## Lysine acetylation sites in human JJN3 and NCI-H929 myeloma cells with KANSL2 loss or overexpression [1-81 of 5201]

Acetyl-lysine peptides were enriched with antibodies from digests of two human multiple myeloma cell lines. In JJN3 cells, KANSL2 was knocked out. In NCI-H929 cells, KANSL2 was overexpressed. KANSL2 belongs to the KAT8-containing NSL complex, which acetylates histone H4 at lysine 16 and also acetylates other proteins.

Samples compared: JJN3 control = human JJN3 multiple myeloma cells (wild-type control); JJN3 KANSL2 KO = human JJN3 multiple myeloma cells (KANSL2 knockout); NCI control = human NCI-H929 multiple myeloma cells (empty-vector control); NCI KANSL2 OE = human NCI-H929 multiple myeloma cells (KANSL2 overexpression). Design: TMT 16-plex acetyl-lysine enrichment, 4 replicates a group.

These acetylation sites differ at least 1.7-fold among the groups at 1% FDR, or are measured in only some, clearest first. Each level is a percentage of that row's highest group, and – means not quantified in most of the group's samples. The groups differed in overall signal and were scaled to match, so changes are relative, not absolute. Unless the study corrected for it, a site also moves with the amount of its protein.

{"gene": "CIITA", "residue": "K144", "accession": "P33076", "description": "MHC class II transactivator", "JJN3 control": 38, "JJN3 KANSL2 KO": 100, "NCI control": 2, "NCI KANSL2 OE": 2}
{"gene": "POU2AF3", "residue": "K18", "accession": "A8K830", "description": "POU class 2 homeobox associating factor 3", "JJN3 control": 66, "JJN3 KANSL2 KO": 100, "NCI control": 4, "NCI KANSL2 OE": 3}
{"gene": "FBXO32", "residue": "K66", "accession": "Q969P5", "description": "F-box only protein 32", "JJN3 control": 64, "JJN3 KANSL2 KO": 100, "NCI control": 2, "NCI KANSL2 OE": 3}
{"gene": "SAMSN1", "residue": "K68", "accession": "Q9NSI8", "description": "SAM domain-containing protein SAMSN-1", "JJN3 control": 100, "JJN3 KANSL2 KO": 54, "NCI control": 2, "NCI KANSL2 OE": 2}
{"gene": "LCP1", "residue": "K542", "accession": "P13796", "description": "Plastin-2", "JJN3 control": 85, "JJN3 KANSL2 KO": 100, "NCI control": 4, "NCI KANSL2 OE": 5}
{"gene": "LCP1", "residue": "K88", "accession": "P13796", "description": "Plastin-2", "JJN3 control": 65, "JJN3 KANSL2 KO": 100, "NCI control": 3, "NCI KANSL2 OE": 2}
{"gene": "ARHGDIB", "residue": "K30", "accession": "P52566", "description": "Rho GDP-dissociation inhibitor 2", "JJN3 control": 96, "JJN3 KANSL2 KO": 100, "NCI control": 7, "NCI KANSL2 OE": 6}
{"gene": "CDA", "residue": "K11", "accession": "P32320", "description": "Cytidine deaminase", "JJN3 control": 72, "JJN3 KANSL2 KO": 100, "NCI control": 4, "NCI KANSL2 OE": 3}
{"gene": "TRIM72", "residue": "K178", "accession": "Q6ZMU5", "description": "Tripartite motif-containing protein 72", "JJN3 control": 75, "JJN3 KANSL2 KO": 100, "NCI control": 5, "NCI KANSL2 OE": 4}
{"gene": "ARHGDIB", "residue": "K33", "accession": "P52566", "description": "Rho GDP-dissociation inhibitor 2", "JJN3 control": 100, "JJN3 KANSL2 KO": 88, "NCI control": 5, "NCI KANSL2 OE": 4}
{"gene": "LCP1", "residue": "K579", "accession": "P13796", "description": "Plastin-2", "JJN3 control": 84, "JJN3 KANSL2 KO": 100, "NCI control": 5, "NCI KANSL2 OE": 6}
{"gene": "LYSMD2", "residue": "K195", "accession": "Q8IV50", "description": "LysM and putative peptidoglycan-binding domain-containing protein 2", "JJN3 control": 56, "JJN3 KANSL2 KO": 100, "NCI control": 6, "NCI KANSL2 OE": 6}
{"gene": "RUNX3", "residue": "K192", "accession": "Q13761", "description": "Runt-related transcription factor 3", "JJN3 control": 64, "JJN3 KANSL2 KO": 100, "NCI control": 7, "NCI KANSL2 OE": 6}
{"gene": "NOTCH2", "residue": "K2101", "accession": "Q04721", "description": "Neurogenic locus notch homolog protein 2", "JJN3 control": 49, "JJN3 KANSL2 KO": 100, "NCI control": 4, "NCI KANSL2 OE": 4}
{"gene": "KRT8", "residue": "K8", "accession": "P05787", "description": "Keratin, type II cytoskeletal 8", "JJN3 control": 100, "JJN3 KANSL2 KO": 88, "NCI control": 5, "NCI KANSL2 OE": 6}
{"gene": "CBS", "residue": "K30", "accession": "P35520", "description": "Cystathionine beta-synthase", "JJN3 control": 100, "JJN3 KANSL2 KO": 79, "NCI control": 5, "NCI KANSL2 OE": 5}
{"gene": "NRBP2", "residue": "K132", "accession": "Q9NSY0", "description": "Nuclear receptor-binding protein 2", "JJN3 control": 4, "JJN3 KANSL2 KO": 4, "NCI control": 100, "NCI KANSL2 OE": 90}
{"gene": "PCGF3", "residue": "K191", "accession": "Q3KNV8", "description": "Polycomb group RING finger protein 3", "JJN3 control": 67, "JJN3 KANSL2 KO": 100, "NCI control": 3, "NCI KANSL2 OE": 2}
{"gene": "MACC1", "residue": "K701", "accession": "Q6ZN28", "description": "Metastasis-associated in colon cancer protein 1", "JJN3 control": 95, "JJN3 KANSL2 KO": 100, "NCI control": 4, "NCI KANSL2 OE": 4}
{"gene": "ARFGAP3", "residue": "K297", "accession": "Q9NP61", "description": "ADP-ribosylation factor GTPase-activating protein 3", "JJN3 control": 95, "JJN3 KANSL2 KO": 100, "NCI control": 6, "NCI KANSL2 OE": 5}
{"gene": "LCP1", "residue": "K294", "accession": "P13796", "description": "Plastin-2", "JJN3 control": 78, "JJN3 KANSL2 KO": 100, "NCI control": 6, "NCI KANSL2 OE": 7}
{"gene": "ARHGDIB", "residue": "K135", "accession": "P52566", "description": "Rho GDP-dissociation inhibitor 2", "JJN3 control": 88, "JJN3 KANSL2 KO": 100, "NCI control": 7, "NCI KANSL2 OE": 6}
{"gene": "AMPD1", "residue": "K265", "accession": "P23109", "description": "AMP deaminase 1", "JJN3 control": 10, "JJN3 KANSL2 KO": 5, "NCI control": 86, "NCI KANSL2 OE": 100}
{"gene": "S100A4", "residue": "K48", "accession": "P26447", "description": "Protein S100-A4", "JJN3 control": 7, "JJN3 KANSL2 KO": 7, "NCI control": 100, "NCI KANSL2 OE": 75}
{"gene": "HMGCS1", "residue": "K273", "accession": "Q01581", "description": "Hydroxymethylglutaryl-CoA synthase, cytoplasmic", "JJN3 control": 92, "JJN3 KANSL2 KO": 100, "NCI control": 9, "NCI KANSL2 OE": 11}
{"gene": "ETFA", "residue": "K62", "accession": "P13804", "description": "Electron transfer flavoprotein subunit alpha, mitochondrial", "JJN3 control": 64, "JJN3 KANSL2 KO": 100, "NCI control": 7, "NCI KANSL2 OE": 6}
{"gene": "CPQ", "residue": "K257", "accession": "Q9Y646", "description": "Carboxypeptidase Q", "JJN3 control": 100, "JJN3 KANSL2 KO": 84, "NCI control": 11, "NCI KANSL2 OE": 11}
{"gene": "NASP", "residue": "K33", "accession": "P49321", "description": "Nuclear autoantigenic sperm protein", "JJN3 control": 90, "JJN3 KANSL2 KO": 100, "NCI control": 8, "NCI KANSL2 OE": 8}
{"gene": "MNX1", "residue": "K322", "accession": "P50219", "description": "Motor neuron and pancreas homeobox protein 1", "JJN3 control": 79, "JJN3 KANSL2 KO": 100, "NCI control": 8, "NCI KANSL2 OE": 8}
{"gene": "CREBZF", "residue": "K54", "accession": "Q9NS37", "description": "CREB/ATF bZIP transcription factor", "JJN3 control": 88, "JJN3 KANSL2 KO": 100, "NCI control": 9, "NCI KANSL2 OE": 8}
{"gene": "TNFAIP3", "residue": "K722", "accession": "P21580", "description": "Tumor necrosis factor alpha-induced protein 3", "JJN3 control": 100, "JJN3 KANSL2 KO": 89, "NCI control": 10, "NCI KANSL2 OE": 8}
{"gene": "ANK3", "residue": "K4327", "accession": "Q12955", "description": "Ankyrin-3", "JJN3 control": 100, "JJN3 KANSL2 KO": 87, "NCI control": 12, "NCI KANSL2 OE": 10}
{"gene": "MLLT11", "residue": "K47", "accession": "Q13015", "description": "Protein AF1q", "JJN3 control": 100, "JJN3 KANSL2 KO": 51, "NCI control": 9, "NCI KANSL2 OE": 9}
{"gene": "NES", "residue": "K591", "accession": "P48681", "description": "Nestin", "JJN3 control": 6, "JJN3 KANSL2 KO": 6, "NCI control": 100, "NCI KANSL2 OE": 87}
{"gene": "TNFAIP3", "residue": "K541", "accession": "P21580", "description": "Tumor necrosis factor alpha-induced protein 3", "JJN3 control": 91, "JJN3 KANSL2 KO": 100, "NCI control": 7, "NCI KANSL2 OE": 8}
{"gene": "S100A4", "residue": "K35", "accession": "P26447", "description": "Protein S100-A4", "JJN3 control": 10, "JJN3 KANSL2 KO": 9, "NCI control": 100, "NCI KANSL2 OE": 71}
{"gene": "TLE1", "residue": "K225", "accession": "Q04724", "description": "Transducin-like enhancer protein 1", "JJN3 control": 52, "JJN3 KANSL2 KO": 100, "NCI control": 6, "NCI KANSL2 OE": 9}
{"gene": "SSX1", "residue": "K150", "accession": "Q16384", "description": "Protein SSX1", "JJN3 control": 10, "JJN3 KANSL2 KO": 8, "NCI control": 84, "NCI KANSL2 OE": 100}
{"gene": "HLA-DPB1", "residue": "K132", "accession": "P04440", "description": "HLA class II histocompatibility antigen, DP beta 1 chain", "JJN3 control": 68, "JJN3 KANSL2 KO": 100, "NCI control": 5, "NCI KANSL2 OE": 5}
{"gene": "IL16", "residue": "K797", "accession": "Q14005", "description": "Pro-interleukin-16", "JJN3 control": 76, "JJN3 KANSL2 KO": 100, "NCI control": 10, "NCI KANSL2 OE": 9}
{"gene": "SMAP2", "residue": "K151", "accession": "Q8WU79", "description": "Stromal membrane-associated protein 2", "JJN3 control": 95, "JJN3 KANSL2 KO": 100, "NCI control": 9, "NCI KANSL2 OE": 9}
{"gene": "CECR2", "residue": "K1037", "accession": "Q9BXF3", "description": "Cat eye syndrome critical region protein 2", "JJN3 control": 100, "JJN3 KANSL2 KO": 87, "NCI control": 9, "NCI KANSL2 OE": 8}
{"gene": "FNBP1", "residue": "K320", "accession": "Q96RU3", "description": "Formin-binding protein 1", "JJN3 control": 100, "JJN3 KANSL2 KO": 74, "NCI control": 12, "NCI KANSL2 OE": 8}
{"gene": "LAD1", "residue": "K193", "accession": "O00515", "description": "Ladinin-1", "JJN3 control": 93, "JJN3 KANSL2 KO": 100, "NCI control": 6, "NCI KANSL2 OE": 6}
{"gene": "AMPD1", "residue": "K374", "accession": "P23109", "description": "AMP deaminase 1", "JJN3 control": 9, "JJN3 KANSL2 KO": 8, "NCI control": 88, "NCI KANSL2 OE": 100}
{"gene": "MRM3", "residue": "K56", "accession": "Q9HC36", "description": "rRNA methyltransferase 3, mitochondrial", "JJN3 control": 100, "JJN3 KANSL2 KO": 51, "NCI control": 6, "NCI KANSL2 OE": 3}
{"gene": "UCHL1", "residue": "K65", "accession": "P09936", "description": "Ubiquitin carboxyl-terminal hydrolase isozyme L1", "JJN3 control": 8, "JJN3 KANSL2 KO": 9, "NCI control": 87, "NCI KANSL2 OE": 100}
{"gene": "NPAT", "residue": "K1000", "accession": "Q14207", "description": "Protein NPAT", "JJN3 control": 13, "JJN3 KANSL2 KO": 10, "NCI control": 86, "NCI KANSL2 OE": 100}
{"gene": "MYC", "residue": "K338", "accession": "P01106", "description": "Myc proto-oncogene protein", "JJN3 control": 100, "JJN3 KANSL2 KO": 75, "NCI control": 9, "NCI KANSL2 OE": 11}
{"gene": "SAMHD1", "residue": "K11", "accession": "Q9Y3Z3", "description": "Deoxynucleoside triphosphate triphosphohydrolase SAMHD1", "JJN3 control": 6, "JJN3 KANSL2 KO": 4, "NCI control": 100, "NCI KANSL2 OE": 87}
{"gene": "UCHL1", "residue": "K199", "accession": "P09936", "description": "Ubiquitin carboxyl-terminal hydrolase isozyme L1", "JJN3 control": 8, "JJN3 KANSL2 KO": 8, "NCI control": 100, "NCI KANSL2 OE": 95}
{"gene": "SLC25A4", "residue": "K263", "accession": "P12235", "description": "ADP/ATP translocase 1", "JJN3 control": 9, "JJN3 KANSL2 KO": 13, "NCI control": 100, "NCI KANSL2 OE": 93}
{"gene": "HMGCS1", "residue": "K498", "accession": "Q01581", "description": "Hydroxymethylglutaryl-CoA synthase, cytoplasmic", "JJN3 control": 83, "JJN3 KANSL2 KO": 100, "NCI control": 10, "NCI KANSL2 OE": 12}
{"gene": "TLE1", "residue": "K343", "accession": "Q04724", "description": "Transducin-like enhancer protein 1", "JJN3 control": 81, "JJN3 KANSL2 KO": 100, "NCI control": 14, "NCI KANSL2 OE": 12}
{"gene": "FHL1", "residue": "K164", "accession": "Q13642", "description": "Four and a half LIM domains protein 1", "JJN3 control": 11, "JJN3 KANSL2 KO": 9, "NCI control": 100, "NCI KANSL2 OE": 83}
{"gene": "BLNK", "residue": "K14", "accession": "Q8WV28", "description": "B-cell linker protein", "JJN3 control": 77, "JJN3 KANSL2 KO": 100, "NCI control": 10, "NCI KANSL2 OE": 11}
{"gene": "SLF2", "residue": "K1052", "accession": "Q8IX21", "description": "SMC5-SMC6 complex localization factor protein 2", "JJN3 control": 70, "JJN3 KANSL2 KO": 100, "NCI control": 8, "NCI KANSL2 OE": 8}
{"gene": "MYB", "residue": "K442", "accession": "P10242", "description": "Transcriptional activator Myb", "JJN3 control": 64, "JJN3 KANSL2 KO": 100, "NCI control": 8, "NCI KANSL2 OE": 14}
{"gene": "KPNA2", "residue": "K22", "accession": "P52292", "description": "Importin subunit alpha-1", "JJN3 control": 62, "JJN3 KANSL2 KO": 100, "NCI control": 10, "NCI KANSL2 OE": 20}
{"gene": "NSD2", "residue": "K317", "accession": "O96028", "description": "Histone-lysine N-methyltransferase NSD2", "JJN3 control": 12, "JJN3 KANSL2 KO": 10, "NCI control": 77, "NCI KANSL2 OE": 100}
{"gene": "MAP4", "residue": "K847", "accession": "P27816", "description": "Microtubule-associated protein 4", "JJN3 control": 100, "JJN3 KANSL2 KO": 66, "NCI control": 14, "NCI KANSL2 OE": 12}
{"gene": "DNAJC1", "residue": "K530", "accession": "Q96KC8", "description": "DnaJ homolog subfamily C member 1", "JJN3 control": 7, "JJN3 KANSL2 KO": 11, "NCI control": 99, "NCI KANSL2 OE": 100}
{"gene": "AMPD1", "residue": "K699", "accession": "P23109", "description": "AMP deaminase 1", "JJN3 control": 15, "JJN3 KANSL2 KO": 13, "NCI control": 89, "NCI KANSL2 OE": 100}
{"gene": "IL16", "residue": "K780", "accession": "Q14005", "description": "Pro-interleukin-16", "JJN3 control": 86, "JJN3 KANSL2 KO": 100, "NCI control": 13, "NCI KANSL2 OE": 12}
{"gene": "CRIP1", "residue": "K30", "accession": "P50238", "description": "Cysteine-rich protein 1", "JJN3 control": 96, "JJN3 KANSL2 KO": 100, "NCI control": 11, "NCI KANSL2 OE": 14}
{"gene": "AGMAT", "residue": "K217", "accession": "Q9BSE5", "description": "Guanidino acid hydrolase, mitochondrial", "JJN3 control": 100, "JJN3 KANSL2 KO": 96, "NCI control": 10, "NCI KANSL2 OE": 10}
{"gene": "EDC4", "residue": "K691", "accession": "Q6P2E9", "description": "Enhancer of mRNA-decapping protein 4", "JJN3 control": 89, "JJN3 KANSL2 KO": 100, "NCI control": 13, "NCI KANSL2 OE": 15}
{"gene": "NES", "residue": "K120", "accession": "P48681", "description": "Nestin", "JJN3 control": 10, "JJN3 KANSL2 KO": 9, "NCI control": 100, "NCI KANSL2 OE": 76}
{"gene": "NES", "residue": "K422", "accession": "P48681", "description": "Nestin", "JJN3 control": 12, "JJN3 KANSL2 KO": 12, "NCI control": 94, "NCI KANSL2 OE": 100}
{"gene": "LIMD2", "residue": "K118", "accession": "Q9BT23", "description": "LIM domain-containing protein 2", "JJN3 control": 98, "JJN3 KANSL2 KO": 100, "NCI control": 13, "NCI KANSL2 OE": 12}
{"gene": "GLS", "residue": "K164", "accession": "O94925", "description": "Glutaminase kidney isoform, mitochondrial", "JJN3 control": 14, "JJN3 KANSL2 KO": 17, "NCI control": 99, "NCI KANSL2 OE": 100}
{"gene": "BAG2", "residue": "K9", "accession": "O95816", "description": "BAG family molecular chaperone regulator 2", "JJN3 control": 79, "JJN3 KANSL2 KO": 100, "NCI control": 13, "NCI KANSL2 OE": 16}
{"gene": "VIM", "residue": "K188", "accession": "P08670", "description": "Vimentin", "JJN3 control": 12, "JJN3 KANSL2 KO": 15, "NCI control": 100, "NCI KANSL2 OE": 70}
{"gene": "UCHL1", "residue": "K135", "accession": "P09936", "description": "Ubiquitin carboxyl-terminal hydrolase isozyme L1", "JJN3 control": 15, "JJN3 KANSL2 KO": 13, "NCI control": 100, "NCI KANSL2 OE": 96}
{"gene": "CAMK4", "residue": "K315", "accession": "Q16566", "description": "Calcium/calmodulin-dependent protein kinase type IV", "JJN3 control": 100, "JJN3 KANSL2 KO": 72, "NCI control": 15, "NCI KANSL2 OE": 12}
{"gene": "AHRR", "residue": "K322", "accession": "A9YTQ3", "description": "Aryl hydrocarbon receptor repressor", "JJN3 control": 77, "JJN3 KANSL2 KO": 100, "NCI control": 12, "NCI KANSL2 OE": 9}
{"gene": "BCL11B", "residue": "K686", "accession": "Q9C0K0", "description": "B-cell lymphoma/leukemia 11B", "JJN3 control": 100, "JJN3 KANSL2 KO": 91, "NCI control": 15, "NCI KANSL2 OE": 11}
{"gene": "EIF5A", "residue": "K47", "accession": "P63241", "description": "Eukaryotic translation initiation factor 5A", "JJN3 control": 37, "JJN3 KANSL2 KO": 100, "NCI control": 10, "NCI KANSL2 OE": 11}
{"gene": "ETS1", "residue": "K15", "accession": "P14921", "description": "Protein C-ets-1", "JJN3 control": 99, "JJN3 KANSL2 KO": 100, "NCI control": 13, "NCI KANSL2 OE": 13}
{"gene": "PRRC2C", "residue": "K2877", "accession": "Q9Y520", "description": "Protein PRRC2C", "JJN3 control": 72, "JJN3 KANSL2 KO": 100, "NCI control": 13, "NCI KANSL2 OE": 16}
{"gene": "CD48", "residue": "K75", "accession": "P09326", "description": "CD48 antigen", "JJN3 control": 13, "JJN3 KANSL2 KO": 12, "NCI control": 100, "NCI KANSL2 OE": 92}

Site levels are not corrected for the abundance of their proteins, so many differences mirror protein levels. For example, sites on the leukocyte proteins plastin-2 (LCP1) and ARHGDIB are high in JJN3 cells, as are those proteins themselves. The largest contrasts separate the two cell lines; an example is the CIITA K144 site, which is high in JJN3 and fits that line's HLA class II expression.